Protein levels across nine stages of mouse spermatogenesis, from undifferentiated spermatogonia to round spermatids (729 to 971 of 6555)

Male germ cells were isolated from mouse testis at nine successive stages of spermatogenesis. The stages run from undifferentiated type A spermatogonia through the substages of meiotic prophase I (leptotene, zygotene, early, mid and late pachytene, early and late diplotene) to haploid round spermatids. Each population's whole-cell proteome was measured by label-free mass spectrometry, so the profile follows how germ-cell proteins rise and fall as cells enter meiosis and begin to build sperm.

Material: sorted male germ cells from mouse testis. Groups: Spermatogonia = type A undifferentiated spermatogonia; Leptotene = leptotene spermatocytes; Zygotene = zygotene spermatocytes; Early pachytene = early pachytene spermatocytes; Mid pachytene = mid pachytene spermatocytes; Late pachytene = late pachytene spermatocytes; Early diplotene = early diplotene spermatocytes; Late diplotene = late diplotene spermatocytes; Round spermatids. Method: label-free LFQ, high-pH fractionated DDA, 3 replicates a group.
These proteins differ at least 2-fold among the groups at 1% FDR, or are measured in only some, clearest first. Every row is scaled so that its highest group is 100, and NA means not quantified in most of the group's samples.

Gene,Accession,Description,Spermatogonia,Leptotene,Zygotene,Early pachytene,Mid pachytene,Late pachytene,Early diplotene,Late diplotene,Round spermatids
Ace,P09470,Angiotensin-converting enzyme,68,99,71,100,29,6,3,11,57
Lin7c,O88952,Protein lin-7 homolog C,42,100,68,52,6,2,NA,<1,5
Tcea2,Q9QVN7,Transcription elongation factor A protein 2,4,11,10,21,52,100,76,81,81
Prkaca,P05132,cAMP-dependent protein kinase catalytic subunit alpha,20,39,26,17,9,26,49,75,100
Ctsl,P06797,Procathepsin L,34,21,55,100,21,4,3,NA,7
Lgals3,P16110,Galectin-3,100,2,<1,<1,NA,<1,2,<1,<1
Gatad2b,Q8VHR5,Transcriptional repressor p66-beta,96,100,70,54,22,16,9,12,21
Cd82,P40237,CD82 antigen,13,4,14,100,91,20,6,6,15
Txlng,Q8BHN1,Gamma-taxilin,39,62,100,61,18,8,2,3,10
Wdr93,Q402B2,WD repeat-containing protein 93,2,2,3,1,70,73,40,100,56
Eif4g3,Q80XI3,Eukaryotic translation initiation factor 4 gamma 3,9,26,21,26,61,74,89,100,100
Adad2,Q9D5P4,Adenosine deaminase domain-containing protein 2,3,5,3,11,61,100,86,89,52
FAM120A,Q6A0A9,Constitutive coactivator of PPAR-gamma-like protein 1,64,100,56,41,34,22,12,6,18
Dcaf8,Q8N7N5,DDB1- and CUL4-associated factor 8,43,14,12,29,70,100,84,100,78
Vdac2,Q60930,Non-selective voltage-gated ion channel VDAC2,10,16,19,22,39,35,56,85,100
Tmx4,Q8C0L0,Thioredoxin-related transmembrane protein 4,6,19,70,100,57,47,46,58,83
Nptx2,O70340,Neuronal pentraxin-2,3,8,100,43,NA,NA,NA,2,9
Myo1d,Q5SYD0,Unconventional myosin-Id,5,33,100,71,18,10,<1,NA,1
Bag5,Q8CI32,BAG family molecular chaperone regulator 5,18,11,18,27,51,59,68,77,100
Aurkc,O88445,Aurora kinase C,NA,NA,NA,1,4,31,57,100,38
Sft2d3,Q9CSV6,Vesicle transport protein SFT2C,3,9,10,8,22,48,86,100,82
Nsdhl,Q9R1J0,"Sterol-4-alpha-carboxylate 3-dehydrogenase, decarboxylating",100,55,73,56,17,9,8,6,12
Ggn,Q80WJ1,Gametogenetin,NA,NA,<1,NA,NA,4,15,96,100
Itgb1,P09055,Integrin beta-1,100,59,82,80,28,15,5,4,10
Dnajb13,Q80Y75,DnaJ homolog subfamily B member 13,3,<1,2,<1,5,7,15,35,100
Mpp7,Q8BVD5,MAGUK p55 subfamily member 7,5,100,37,15,11,1,NA,NA,2
Fasn,P19096,Fatty acid synthase,100,97,51,48,33,21,17,13,20
Nkrf,Q8BY02,NF-kappa-B-repressing factor,100,41,58,30,8,1,NA,NA,4
Letm2,Q7TNU7,"LETM1 domain-containing protein LETM2, mitochondrial",NA,3,21,26,42,64,83,100,70
Ptges3,Q9R0Q7,Prostaglandin E synthase 3,30,8,11,9,63,62,54,64,100
Abhd14a,Q922Q6,Protein ABHD14A,2,NA,NA,37,100,78,46,70,92
Cep295,Q8BQ48,Centrosomal protein of 295 kDa,6,13,52,69,100,81,55,34,30
Kiaa0753,Q6A000,Protein moonraker,3,15,22,39,100,71,56,49,27
Ppic,P30412,Peptidyl-prolyl cis-trans isomerase C,100,<1,<1,<1,<1,NA,NA,NA,NA
Tln1,P26039,Talin-1,100,58,45,46,23,17,12,19,29
Macroh2a1,Q9QZQ8,Core histone macro-H2A.1,32,12,14,22,39,68,100,94,70
Arhgef2,Q60875,Rho guanine nucleotide exchange factor 2,100,56,34,26,1,<1,NA,NA,59
Atf7ip2,Q3UL97,Activating transcription factor 7-interacting protein 2,6,32,100,63,35,25,24,27,22
Fyco1,Q8VDC1,FYVE and coiled-coil domain-containing protein 1,21,17,16,12,13,28,48,73,100
Odad1,Q3UX62,Outer dynein arm-docking complex subunit 1,NA,NA,NA,2,10,21,39,100,60
Pkmyt1,Q9ESG9,Membrane-associated tyrosine- and threonine-specific cdc2-inhibitory kinase,3,NA,4,10,56,100,96,84,45
Gpd1l,Q3ULJ0,Glycerol-3-phosphate dehydrogenase 1-like protein,100,17,15,18,6,4,5,5,18
Coro1a,O89053,Coronin-1A,100,<1,<1,<1,NA,NA,NA,NA,NA
Myl4,P09541,Myosin light chain 4,7,3,9,16,15,21,22,27,100
Lcorl,Q3U285,Ligand-dependent nuclear receptor corepressor-like protein,NA,5,3,20,70,100,85,73,29
Kank2,Q8BX02,KN motif and ankyrin repeat domain-containing protein 2,100,<1,<1,<1,1,1,NA,<1,NA
Utp6,Q8VCY6,U3 small nucleolar RNA-associated protein 6 homolog,85,100,63,64,37,16,9,1,11
Sdf4,Q61112,45 kDa calcium-binding protein,9,44,75,88,82,64,74,100,90
Lin52,Q8CD94,Protein lin-52 homolog,2,4,7,20,69,60,75,100,46
Ercc4,Q9QZD4,DNA repair endonuclease XPF,7,16,5,21,54,64,71,83,100
Cox6a1,P43024,"Cytochrome c oxidase subunit 6A1, mitochondrial",59,15,2,8,14,46,100,41,14
Gigyf1,Q99MR1,GRB10-interacting GYF protein 1,31,100,30,15,11,6,1,2,3
Lrpap1,P55302,Alpha-2-macroglobulin receptor-associated protein,11,60,100,98,43,33,35,31,34
Cd2ap,Q9JLQ0,CD2-associated protein,59,100,69,45,36,24,15,10,16
Ptk2,P34152,Focal adhesion kinase 1,55,84,100,58,28,21,15,12,21
Dimt1,Q9D0D4,Dimethyladenosine transferase,47,81,100,56,32,23,8,4,14
Lpcat1,Q3TFD2,Lysophosphatidylcholine acyltransferase 1,100,<1,NA,<1,NA,NA,NA,NA,NA
Fsip1,Q9D3V5,Fibrous sheath-interacting protein 1,2,3,6,7,39,33,22,11,100
Mgll,O35678,Monoglyceride lipase,17,11,3,3,12,68,64,100,66
Epb41l5,Q8BGS1,Band 4.1-like protein 5,45,100,99,63,35,19,13,6,18
Top2b,Q64511,DNA topoisomerase 2-beta,12,28,74,100,66,39,27,22,21
Q8C5K5,Q8C5K5,Uncharacterized protein CXorf38 homolog,100,59,6,4,2,NA,NA,NA,4
Znf622,Q91VY9,Cytoplasmic 60S subunit biogenesis factor ZNF622,100,74,60,38,14,13,14,11,16
Wdr3,Q8BHB4,WD repeat-containing protein 3,95,100,75,54,30,17,9,2,10
Emc8,O70378,ER membrane protein complex subunit 8,86,77,100,73,30,18,13,17,21
Izumo1,Q9D9J7,Izumo sperm-egg fusion protein 1,<1,NA,NA,<1,NA,NA,NA,NA,100
M1ap,Q9Z0E1,Meiosis 1 arrest protein,10,91,100,55,23,13,9,8,20
Fnbp1l,Q8K012,Formin-binding protein 1-like,100,61,12,9,<1,2,NA,<1,3
Rnaseh2c,Q9CQ18,Ribonuclease H2 subunit C,100,84,25,21,12,11,<1,NA,5
Clic1,Q9Z1Q5,Chloride intracellular channel protein 1,100,7,5,6,4,4,2,5,12
Rbpms2,Q8VC52,RNA-binding protein with multiple splicing 2,16,83,100,11,NA,NA,22,2,3
Bag3,Q9JLV1,BAG family molecular chaperone regulator 3,87,2,3,7,NA,NA,26,36,100
Atp6ap1,Q9R1Q9,V-type proton ATPase subunit S1,9,41,97,100,45,23,16,16,16
Iqca1l,A6H690,IQ and AAA domain-containing protein 1-like,<1,<1,4,<1,45,25,100,75,15
Ppp1r13b,Q62415,Apoptosis-stimulating of p53 protein 1,100,54,28,7,3,5,4,5,8
Crabp1,P62965,Cellular retinoic acid-binding protein 1,24,100,62,42,24,17,14,10,17
Ralgps2,Q9ERD6,Ras-specific guanine nucleotide-releasing factor RalGPS2,36,13,9,7,39,68,93,100,90
Cwf19l2,Q8BG79,CWF19-like protein 2,11,9,13,33,68,100,83,56,55
Tmsb10,Q6ZWY8,Thymosin beta-10,9,18,12,11,27,42,78,100,80
Cyld,Q80TQ2,Ubiquitin carboxyl-terminal hydrolase CYLD,1,92,100,18,6,2,2,<1,<1
Nol7,Q9D7Z3,U3 small nucleolar RNA-associated protein NOL7,100,51,31,35,27,22,12,5,12
Pask,Q8CEE6,PAS domain-containing serine/threonine-protein kinase,18,14,14,15,42,67,81,100,87
Hacd2,Q9D3B1,Very-long-chain (3R)-3-hydroxyacyl-CoA dehydratase 2,8,58,57,100,1,<1,59,3,6
Pih1d2,Q8CHR9,PIH1 domain-containing protein 2,NA,NA,NA,2,18,37,91,76,100
Specc1,Q5SXY1,Cytospin-B,80,100,58,73,25,13,8,4,15
Ccna1,Q61456,Cyclin-A1,NA,NA,NA,NA,<1,1,12,100,5
Syce1l,Q5D525,Synaptonemal complex central element protein 1-like,NA,<1,NA,NA,19,34,60,100,98
Prps2,Q9CS42,Ribose-phosphate pyrophosphokinase 2,100,12,16,21,6,3,NA,2,5
Tp53bp1,P70399,TP53-binding protein 1,100,76,11,21,36,54,53,55,36
Ift27,Q9D0P8,Intraflagellar transport protein 27 homolog,9,11,7,16,58,100,61,91,67
Foxo1,Q9R1E0,Forkhead box protein O1,100,3,2,2,NA,NA,NA,<1,<1
Nr2f2/Nr2f1,P43135,COUP transcription factor 2,100,NA,1,<1,<1,<1,NA,NA,NA
Efhb,Q8CDU5,EF-hand domain-containing family member B,2,2,<1,NA,2,13,38,65,100
Hsd3b6/Hsd3b3,O35469,3 beta-hydroxysteroid dehydrogenase/Delta 5-->4-isomerase type 6,100,11,11,10,2,NA,NA,2,11
Prrc2b,Q7TPM1,Protein PRRC2B,100,72,7,9,1,NA,4,5,5
Eid3,Q3V124,EP300-interacting inhibitor of differentiation 3,NA,NA,NA,2,41,39,40,51,100
Dnpep,Q9Z2W0,Aspartyl aminopeptidase,11,20,33,40,75,81,87,93,100
Mak16,Q8BGS0,Protein MAK16 homolog,100,64,38,29,21,8,3,4,4
Fbrs,Q8R089,Probable fibrosin-1,13,4,15,35,73,100,88,71,63
Zc3h14,Q8BJ05,Zinc finger CCCH domain-containing protein 14,21,20,13,26,61,74,73,80,100
Lamp2,P17047,Lysosome-associated membrane glycoprotein 2,40,21,93,100,40,21,7,5,23
Rps6ka1,P18653,Ribosomal protein S6 kinase alpha-1,49,100,55,43,21,15,13,8,15
Tapt1,Q4VBD2,Transmembrane anterior posterior transformation protein 1,4,29,78,100,51,77,85,57,64
Rbm10,Q99KG3,RNA-binding protein 10,100,16,15,11,3,3,4,2,26
Garnl3,Q3V0G7,GTPase-activating Rap/Ran-GAP domain-like protein 3,7,52,100,79,62,44,35,37,56
Ctbp2,P56546,C-terminal-binding protein 2,100,12,9,17,34,65,93,80,69
Got2,P05202,"Aspartate aminotransferase, mitochondrial",100,29,34,33,18,12,11,13,18
Dpysl4,O35098,Dihydropyrimidinase-related protein 4,28,100,47,43,8,1,<1,NA,6
Shcbp1,Q9Z179,SHC SH2 domain-binding protein 1,34,100,72,62,56,35,15,6,24
Akr1e2,Q9DCT1,"1,5-anhydro-D-fructose reductase",22,11,11,14,61,84,100,92,92
G6pdx,Q00612,Glucose-6-phosphate 1-dehydrogenase X,100,39,45,30,17,11,7,9,16
Tsen34,Q8BMZ5,tRNA-splicing endonuclease subunit Sen34,95,100,78,95,32,13,5,4,5
Cstf2t,Q8C7E9,Cleavage stimulation factor subunit 2 tau variant,18,11,11,24,80,96,99,100,81
Cks1b,P61025,Cyclin-dependent kinases regulatory subunit 1,100,58,16,22,18,NA,NA,NA,2
Serpina5,P70458,Plasma serine protease inhibitor,NA,NA,36,100,78,25,7,5,11
Elavl2,Q60899,ELAV-like protein 2,29,100,73,40,21,12,9,8,15
Tbc1d25,A1A5B6,TBC1 domain family member 25,96,100,28,44,2,NA,NA,2,8
Nedd4,P46935,E3 ubiquitin-protein ligase NEDD4,100,84,26,37,32,21,15,10,15
Kash5,Q80VJ8,Protein KASH5,2,13,78,64,100,48,46,63,44
Mtap,Q9CQ65,S-methyl-5'-thioadenosine phosphorylase,100,50,38,28,20,15,12,10,11
Impa2,Q91UZ5,Inositol monophosphatase 2,100,38,30,18,6,3,6,6,5
Tmf1,B9EKI3,TATA element modulatory factor,8,20,25,31,55,65,78,100,86
Cep112,Q5PR68,Centrosomal protein of 112 kDa,3,16,28,49,52,27,20,18,100
Rsu1,Q01730,Ras suppressor protein 1,100,24,13,10,5,2,3,<1,4
Rnaseh2a,Q9CWY8,Ribonuclease H2 subunit A,87,100,47,34,13,7,6,5,11
Nkapl,Q5SZT7,NKAP-like protein,NA,NA,NA,5,37,89,89,100,82
Golga4,Q91VW5,Golgin subfamily A member 4,14,21,32,34,55,65,78,100,83
Lyar,Q08288,Cell growth-regulating nucleolar protein,14,15,10,15,36,71,82,96,100
Kdm5b,Q80Y84,Lysine-specific demethylase 5B,45,10,29,72,100,95,59,30,52
Ruvbl2,Q9WTM5,RuvB-like 2,20,19,15,21,50,69,88,100,79
Kri1,Q8VDQ9,Protein KRI1 homolog,100,63,59,40,50,34,7,8,3
Vamp2,P63044,Vesicle-associated membrane protein 2,6,52,100,92,74,39,47,91,43
Suox,Q8R086,"Sulfite oxidase, mitochondrial",12,26,27,31,45,70,80,100,71
Aurka,P97477,Aurora kinase A,15,8,17,44,60,51,62,100,34
Rpf2,Q9JJ80,Ribosome production factor 2 homolog,100,75,43,38,34,25,11,7,13
Cadm1,Q8R5M8,Cell adhesion molecule 1,NA,25,73,100,24,8,5,6,21
Slc12a7,Q9WVL3,Solute carrier family 12 member 7,100,37,25,13,3,<1,3,3,10
Arpc5,Q9CPW4,Actin-related protein 2/3 complex subunit 5,100,54,26,29,8,8,4,5,9
Tbcc,Q8VCN9,Tubulin-specific chaperone C,22,12,11,11,40,56,47,88,100
Ccnb2,P30276,G2/mitotic-specific cyclin-B2,11,6,23,31,68,93,82,100,39
Dzip3,Q7TPV2,E3 ubiquitin-protein ligase DZIP3,32,18,100,60,21,4,1,NA,4
Nop14,Q8R3N1,Nucleolar protein 14,100,85,63,49,36,23,15,11,18
Fsd1,Q7TPM6,Fibronectin type III and SPRY domain-containing protein 1,100,55,32,24,13,10,10,8,12
Ddb2,Q99J79,DNA damage-binding protein 2,25,84,100,42,17,12,7,4,8
Rtn1,Q8K0T0,Reticulon-1,6,14,13,13,26,35,43,64,100
Dazap1,Q9JII5,DAZ-associated protein 1,22,17,13,18,52,83,59,100,92
Oxsm,Q9D404,"3-oxoacyl-[acyl-carrier-protein] synthase, mitochondrial",8,14,21,48,81,100,90,99,100
Dnajc3,Q91YW3,DnaJ homolog subfamily C member 3,10,30,60,49,66,68,71,100,92
Man2b1,O09159,Lysosomal alpha-mannosidase,55,100,64,35,11,9,5,6,9
Alpl,P09242,"Alkaline phosphatase, tissue-nonspecific isozyme",100,19,21,21,4,1,NA,NA,1
Pfkfb4,Q6DTY7,"6-phosphofructo-2-kinase/fructose-2,6-bisphosphatase 4",9,29,2,9,56,100,87,91,69
Erlin2,Q8BFZ9,Erlin-2,10,17,21,26,30,57,71,100,79
Efcab2,Q9CQ46,Dynein regulatory complex protein 8,3,22,40,37,38,45,47,42,100
Tubb2b,Q9CWF2,Tubulin beta-2B chain,100,14,22,12,5,3,3,7,10
Smg9,Q9DB90,Nonsense-mediated mRNA decay factor SMG9,13,18,23,31,61,80,83,100,80
Ephx2,P34914,Bifunctional epoxide hydrolase 2,100,6,8,7,NA,NA,NA,1,NA
Qsox2,Q3TMX7,Sulfhydryl oxidase 2,11,38,80,100,72,51,42,32,26
Melk,Q61846,Maternal embryonic leucine zipper kinase,51,100,50,37,4,1,1,<1,2
Mars2,Q499X9,"Methionine--tRNA ligase, mitochondrial",40,4,25,39,62,76,87,100,60
Arap1,Q4LDD4,"Arf-GAP with Rho-GAP domain, ANK repeat and PH domain-containing protein 1",100,<1,NA,NA,NA,NA,<1,<1,NA
Pdhx,Q8BKZ9,"Pyruvate dehydrogenase protein X component, mitochondrial",18,12,17,26,52,64,73,100,86
Hcfc1,Q61191,Host cell factor 1,100,83,82,52,28,20,15,12,21
Gys1,Q9Z1E4,"Glycogen [starch] synthase, muscle",100,<1,2,1,NA,<1,1,NA,1
Aasdhppt,Q9CQF6,L-aminoadipate-semialdehyde dehydrogenase-phosphopantetheinyl transferase,10,13,21,41,78,100,79,75,71
Kif3b,Q61771,Kinesin-like protein KIF3B,9,8,10,23,53,79,84,100,93
Tanc1,Q0VGY8,Protein TANC1,100,3,1,<1,NA,NA,NA,<1,NA
Slc22a21/Slc22a5,Q9WTN6,Solute carrier family 22 member 21,NA,NA,3,3,NA,3,7,21,100
Pgk2,P09041,Phosphoglycerate kinase 2,1,13,7,23,11,16,17,31,100
Slc25a24,Q8BMD8,Mitochondrial adenyl nucleotide antiporter SLC25A24,100,2,5,7,<1,2,3,3,5
H2-K1,P01901,"H-2 class I histocompatibility antigen, K-B alpha chain",<1,29,100,73,17,5,7,1,7
Tns3,Q5SSZ5,Tensin-3,100,2,4,3,NA,NA,NA,1,12
Aifm1,Q9Z0X1,"Apoptosis-inducing factor 1, mitochondrial",100,82,93,77,36,21,15,15,18
Rnf25,Q9QZR0,E3 ubiquitin-protein ligase RNF25,68,21,6,22,61,58,62,46,100
Lrrc49,Q91YK0,Leucine-rich repeat-containing protein 49,8,12,13,27,63,88,87,91,100
Eno1,P17182,Alpha-enolase,100,26,16,16,14,11,12,12,18
Rpl7l1,Q9D8M4,Large ribosomal subunit protein uL30-like 1,100,67,47,47,44,20,9,5,10
Dnajb11,Q99KV1,DnaJ homolog subfamily B member 11,11,33,100,79,50,44,59,71,61
Ccdc117,Q6PB51,Coiled-coil domain-containing protein 117,18,20,40,74,100,52,20,12,22
Tsc22d3,Q9Z2S7,TSC22 domain family protein 3,100,96,51,54,24,11,NA,3,12
Man2b2,O54782,Epididymis-specific alpha-mannosidase,9,16,28,34,34,46,55,53,100
Bbs2,Q9CWF6,BBSome complex member BBS2,10,22,25,38,85,92,92,100,83
Rex1bd,Q9CYZ6,Required for excision 1-B domain-containing protein,100,17,1,7,2,<1,1,1,NA
Pde6d,O55057,"Retinal rod rhodopsin-sensitive cGMP 3',5'-cyclic phosphodiesterase subunit delta",7,50,28,18,58,77,72,100,89
Wdr43,Q6ZQL4,WD repeat-containing protein 43,100,60,53,48,34,20,16,10,13
Atp7a,Q64430,Copper-transporting ATPase 1,27,100,58,44,4,1,NA,NA,2
Tasor,Q69ZR9,Protein TASOR,15,19,40,77,95,100,86,82,65
Ddx47,Q9CWX9,Probable ATP-dependent RNA helicase DDX47,86,81,100,55,16,12,3,2,6
Sil1,Q9EPK6,Nucleotide exchange factor SIL1,7,20,52,60,48,46,49,65,100
Ckap4,Q8BMK4,Cytoskeleton-associated protein 4,55,29,25,24,14,20,36,79,100
Tdrkh,Q80VL1,Tudor and KH domain-containing protein,13,33,56,54,60,77,80,100,67
Blvrb,Q923D2,Flavin reductase (NADPH),100,20,5,14,7,5,5,2,9
Entpd4,Q9DBT4,Ectonucleoside triphosphate diphosphohydrolase 4,22,10,4,2,6,21,44,100,80
Fbxo21,Q8VDH1,F-box only protein 21,100,91,30,12,3,4,3,NA,5
Fam135a,Q6NS59,Protein FAM135A,7,45,54,25,32,47,84,94,100
Mtfp1,Q9CRB8,Mitochondrial fission process protein 1,3,NA,8,8,26,39,73,100,60
Arhgap17,Q3UIA2,Rho GTPase-activating protein 17,55,100,55,37,19,11,8,8,10
Mthfd1,Q922D8,"C-1-tetrahydrofolate synthase, cytoplasmic",100,57,39,31,22,16,15,11,18
Tfrc,Q62351,Transferrin receptor protein 1,11,57,100,78,29,32,31,29,22
Vmp1,Q99KU0,Vacuole membrane protein 1,5,69,100,47,15,18,21,5,3
Lypd4,Q8BVP6,Ly6/PLAUR domain-containing protein 4,NA,4,17,25,27,31,29,39,100
Spin1,Q61142,Spindlin-1,73,100,86,64,9,1,NA,NA,3
Rab9a,Q9R0M6,Ras-related protein Rab-9A,100,76,74,51,9,4,4,NA,11
Ift52,Q62559,Intraflagellar transport protein 52 homolog,5,4,7,19,100,94,99,94,94
Map4k4,P97820,Mitogen-activated protein kinase kinase kinase kinase 4,100,<1,1,<1,<1,NA,<1,<1,NA
Dnaaf4,Q8R368,Dynein axonemal assembly factor 4,NA,7,32,7,48,74,73,100,65
H2ax,P27661,Histone H2AX,<1,100,45,35,3,1,6,2,6
Evl,P70429,Ena/VASP-like protein,78,35,100,82,28,12,2,NA,24
Spaca1,Q9DA48,Sperm acrosome membrane-associated protein 1,NA,1,2,2,1,NA,NA,<1,100
Pak1,O88643,Serine/threonine-protein kinase PAK 1,30,100,28,9,5,5,2,<1,6
Acot1,O55137,Acyl-coenzyme A thioesterase 1,100,3,1,NA,3,NA,NA,NA,NA
Akap12,Q9WTQ5,A-kinase anchor protein 12,100,10,11,12,12,25,40,59,67
Bltp1,A2AAE1,Bridge-like lipid transfer protein family member 1,12,17,53,100,60,40,27,15,23
Hspa1l,P16627,Heat shock 70 kDa protein 1-like,7,9,20,41,10,6,15,8,100
Suv39h1,O54864,Histone-lysine N-methyltransferase SUV39H1,5,100,7,<1,NA,<1,NA,<1,<1
Knl1,Q66JQ7,Outer kinetochore KNL1 complex subunit KNL1,6,13,18,38,77,96,100,99,35
Tmx1,Q8VBT0,Thioredoxin-related transmembrane protein 1,11,35,70,100,67,64,56,65,54
Calr,P14211,Calreticulin,14,33,70,100,75,65,78,86,80
Pcbp1,P60335,Poly(rC)-binding protein 1,28,20,12,15,53,64,100,94,83
Rab2a,P53994,Ras-related protein Rab-2A,13,17,34,54,58,52,67,100,72
Hspa2,P17156,Heat shock-related 70 kDa protein 2,7,7,8,17,51,59,88,97,100
Uba1,Q02053,Ubiquitin-like modifier-activating enzyme 1,97,100,61,45,29,20,16,16,28
Pnma5,Q5DTT8,Paraneoplastic antigen-like protein 5,46,100,55,36,5,23,35,39,19
Psme1,P97371,Proteasome activator complex subunit 1,100,87,50,47,27,16,14,13,17
Ankrd42,Q3V096,Ankyrin repeat domain-containing protein 42,NA,NA,1,2,7,14,17,26,100
H3c2/H3c1,P84228,Histone H3.2,15,48,100,39,10,<1,17,<1,56
Noc3l,Q8VI84,Nucleolar complex protein 3 homolog,100,58,76,26,31,12,4,2,6
Cfap298,Q8BL95,Cilia- and flagella-associated protein 298,11,4,5,11,25,61,86,100,100
Rpgrip1l,Q8CG73,Protein fantom,4,30,31,40,100,80,58,41,34
Msh6,P54276,DNA mismatch repair protein Msh6,100,78,60,56,35,27,22,15,21
Pgam1,Q9DBJ1,Phosphoglycerate mutase 1,100,45,27,24,19,17,14,18,21
Prxl2a,Q9CYH2,Peroxiredoxin-like 2A,13,26,33,26,49,71,72,98,100
Prc1,Q99K43,Protein regulator of cytokinesis 1,11,15,20,26,69,83,89,100,39
Swap70,Q6A028,Switch-associated protein 70,82,100,87,57,32,19,15,9,21
Dpy19l2,P0CW70,Probable C-mannosyltransferase DPY19L2,<1,4,<1,5,4,19,41,62,100
Plbd2,Q3TCN2,Putative phospholipase B-like 2,11,26,57,100,57,43,37,42,44
Wdr74,Q8VCG3,WD repeat-containing protein 74,100,70,55,36,30,17,11,9,17
Ccp110,Q7TSH4,Centriolar coiled-coil protein of 110 kDa,12,36,43,66,100,88,91,67,38
Plcd1,Q8R3B1,"1-phosphatidylinositol 4,5-bisphosphate phosphodiesterase delta-1",90,100,44,39,1,NA,NA,1,1
Moap1,Q9ERH6,Modulator of apoptosis 1,7,9,8,10,51,80,69,100,89
Pdcd2l,Q8C5N5,Programmed cell death protein 2-like,4,11,21,22,44,100,88,90,82
Asb9,Q91ZT8,Ankyrin repeat and SOCS box protein 9,98,38,51,43,11,6,6,4,100
Nsun2,Q1HFZ0,RNA cytosine C(5)-methyltransferase NSUN2,89,100,75,62,38,29,24,15,23
Cep68,Q8C0D9,Centrosomal protein of 68 kDa,41,62,81,93,100,33,NA,3,10